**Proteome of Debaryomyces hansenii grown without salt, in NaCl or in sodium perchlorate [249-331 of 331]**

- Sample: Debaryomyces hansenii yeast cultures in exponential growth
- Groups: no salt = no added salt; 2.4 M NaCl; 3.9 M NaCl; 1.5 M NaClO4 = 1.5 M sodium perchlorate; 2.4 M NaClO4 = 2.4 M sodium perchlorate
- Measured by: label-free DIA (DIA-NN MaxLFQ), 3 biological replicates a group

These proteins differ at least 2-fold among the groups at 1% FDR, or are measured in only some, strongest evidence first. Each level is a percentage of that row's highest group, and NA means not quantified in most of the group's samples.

gene,accession,protein,no salt,2.4 M NaCl,3.9 M NaCl,1.5 M NaClO4,2.4 M NaClO4
DEHA2B15708g,Q6BVY6,DEHA2B15708p,100,44,56,57,42
DEHA2C03828g,Q6BVC1,Alternative oxidase,100,44,78,53,59
DEHA2G02354g,Q6BJH6,DEHA2G02354p,46,64,78,71,100
DEHA2D13926g,Q6BRT7,Riboflavin synthase,43,68,100,50,72
DEHA2A12122g,Q6BY62,GTP-binding protein,47,72,100,67,84
DEHA2E05610g,Q6BQF7,DEHA2E05610p,42,61,100,59,67
DEHA2G17358g,Q6BHM7,DEHA2G17358p,47,62,100,56,81
DEHA2G24310g,Q6BGS5,Glycerol kinase,50,67,74,76,100
TRM82,Q6BP03,tRNA (guanine-N(7)-)-methyltransferase non-catalytic subunit TRM82,100,49,46,57,52
DEHA2E23628g,Q6BN93,Protein disulfide-isomerase,68,58,47,67,100
DEHA2F25014g,Q6BK44,DEHA2F25014p,46,79,100,80,85
GLC3,Q6BXN1,"1,4-alpha-glucan-branching enzyme",100,69,63,66,48
DEHA2B03036g,Q6BXH2,DEHA2B03036p,49,37,38,56,100
DEHA2C16896g,Q6BTP6,non-specific serine/threonine protein kinase,39,79,100,81,91
RLP7,Q6BIF5,Ribosome biogenesis protein RLP7,100,59,41,59,40
BFR2,Q6BXX1,Protein BFR2,100,69,45,58,43
DEHA2D14256g,Q6BKD9,DEHA2D14256p,88,75,40,100,61
DEHA2G17688g,B5RUU9,DEHA2G17688p,100,63,49,58,49
DEHA2E00836g,Q6BR05,L-lactate dehydrogenase (cytochrome),100,74,47,63,55
DEHA2F05962g,Q6BMF2,Gamma-glutamylcyclotransferase,41,65,84,64,100
DEHA2D14608g,Q6BRQ5,DEHA2D14608p,100,69,50,51,38
DEHA2F22176g,Q6BKG4,DEHA2F22176p,100,64,45,62,49
DEHA2G14432g,Q6BI06,DEHA2G14432p,43,94,100,76,88
DEHA2B00924g,Q6BXR1,DEHA2B00924p,100,64,45,60,53
DEHA2F13046g,Q6BLJ0,Epsilon-trimethyllysine 2-oxoglutarate dioxygenase,48,89,99,77,100
DEHA2A06754g,B5RSR9,DEHA2A06754p,38,48,88,46,100
DEHA2B03366g,Q6BXF8,DEHA2B03366p,100,37,33,36,38
DEHA2A07700g,Q6BYQ7,DEHA2A07700p,47,100,87,98,98
DEHA2F08030g,Q6BM62,DEHA2F08030p,100,77,52,80,39
SPB1,Q6BNQ8,AdoMet-dependent rRNA methyltransferase SPB1,100,61,43,58,44
DEHA2G06798g,B5RV44,DEHA2G06798p,44,60,66,68,100
TRM61,Q6BX32,tRNA (adenine(58)-N(1))-methyltransferase catalytic subunit TRM61,100,77,49,77,59
ROK1,Q6BP45,ATP-dependent RNA helicase ROK1,100,69,49,66,49
DEHA2B10758g,Q6BWJ8,DEHA2B10758p,NA,NA,100,35,59
DBP4,Q6BXG0,ATP-dependent RNA helicase DBP4,100,64,47,68,64
DEHA2F23958g,Q6BK88,DEHA2F23958p,100,69,42,87,70
DEHA2B13640g,Q6BW80,DEHA2B13640p,36,52,100,41,81
DEHA2D11748g,Q6BS41,DEHA2D11748p,45,68,67,100,86
DEHA2D13310g,Q6BRW7,DEHA2D13310p,46,69,94,71,100
DEHA2B07194g,Q6BWZ8,Dipeptidyl peptidase 3,100,64,48,63,65
DEHA2A03476g,B5RSQ3,DEHA2A03476p,100,45,NA,42,48
DEHA2E08734g,Q6BQ33,DEHA2E08734p,100,68,52,62,37
DEHA2C01078g,Q6BVP3,Acyl-coenzyme A oxidase,42,67,100,53,77
DEHA2E10296g,Q6BPW8,DEHA2E10296p,89,100,90,63,37
DEHA2C07502g,Q6BUW2,DEHA2C07502p,46,63,87,69,100
NOP12,Q6BTS9,Nucleolar protein 12,100,71,44,75,48
DEHA2F25960g,Q6BK03,DEHA2F25960p,40,77,100,69,58
DEHA2F16390g,Q6BL50,DEHA2F16390p,100,62,50,69,48
DEHA2F22374g,Q6BKF6,"Alpha-1,4 glucan phosphorylase",100,89,37,72,92
DEHA2F21648g,Q6BKI6,DEHA2F21648p,42,63,100,48,87
DEHA2G04268g,Q6BJ89,DEHA2G04268p,100,77,50,74,48
DEHA2C05104g,Q6BV61,DEHA2C05104p,48,70,100,37,86
RPS29,Q6BY86,Small ribosomal subunit protein uS14,77,50,39,100,49
DEHA2E17292g,Q6BP16,DEHA2E17292p,41,71,100,75,77
DEHA2B02024g,Q6BXL4,Tafazzin family protein,48,77,100,60,92
DEHA2C09152g,Q6BUP4,Pyruvate dehydrogenase E1 component subunit beta,100,64,54,64,49
SQS1,Q6BYP9,Protein SQS1,48,74,100,58,98
FES1,Q6BLA1,Hsp70 nucleotide exchange factor FES1,100,71,56,57,48
DEHA2F08294g,Q6BM50,DEHA2F08294p,100,86,62,83,45
DEHA2G07656g,Q6BIU1,DEHA2G07656p,100,74,50,93,60
DEHA2B08646g,Q6BWT7,DEHA2B08646p,46,73,83,56,100
DEHA2G22572g,Q6BGZ3,DEHA2G22572p,59,53,100,45,67
DEHA2B08184g,Q6BWV7,Endonuclease,100,67,68,63,47
DEHA2D02816g,Q6BT81,DEHA2D02816p,76,83,59,49,100
CFD1,Q6BWQ9,Cytosolic Fe-S cluster assembly factor CFD1,100,80,74,49,74
DEHA2D05676g,Q6BSV7,DEHA2D05676p,100,76,43,66,42
DEHA2A00814g,Q6BZJ6,DEHA2A00814p,48,58,100,72,82
DEHA2C16786g,Q6BTQ1,U three protein 23,100,59,48,48,48
DEHA2F13002g,Q6BLJ2,DEHA2F13002p,46,72,63,67,100
TRM7,Q6BMB4,Putative tRNA (cytidine(32)/guanosine(34)-2'-O)-methyltransferase,100,58,45,65,51
DEHA2G20790g,Q6BH75,DEHA2G20790p,48,77,78,100,75
DEHA2C00660g,Q6BVR0,DEHA2C00660p,NA,49,100,NA,56
DEHA2D02398g,Q6BT98,DEHA2D02398p,66,54,48,100,NA
DEHA2C08536g,Q6BUS0,mitogen-activated protein kinase kinase,58,46,64,72,100
DEHA2A11066g,Q6BYA5,Non-specific serine/threonine protein kinase,100,65,47,69,62
DRE2,Q6BQ02,Fe-S cluster assembly protein DRE2,82,82,49,100,65
DEHA2C15686g,Q6BTV4,cystathionine gamma-lyase,100,50,NA,48,69
DEHA2F14784g,Q6BLB8,Cell division control protein 31,100,69,49,99,59
DEHA2F25124g,Q6BK39,DEHA2F25124p,100,80,50,90,93
EFM5,Q6BUE5,Protein-lysine N-methyltransferase EFM5,NA,100,55,81,88
DEHA2G18590g,Q6BHH3,E3 ubiquitin-protein ligase,80,99,NA,NA,100
DEHA2E18788g,Q6BNV3,DEHA2E18788p,94,85,NA,100,NA
DEHA2D10120g,Q6BSB5,DEHA2D10120p,100,NA,NA,NA,NA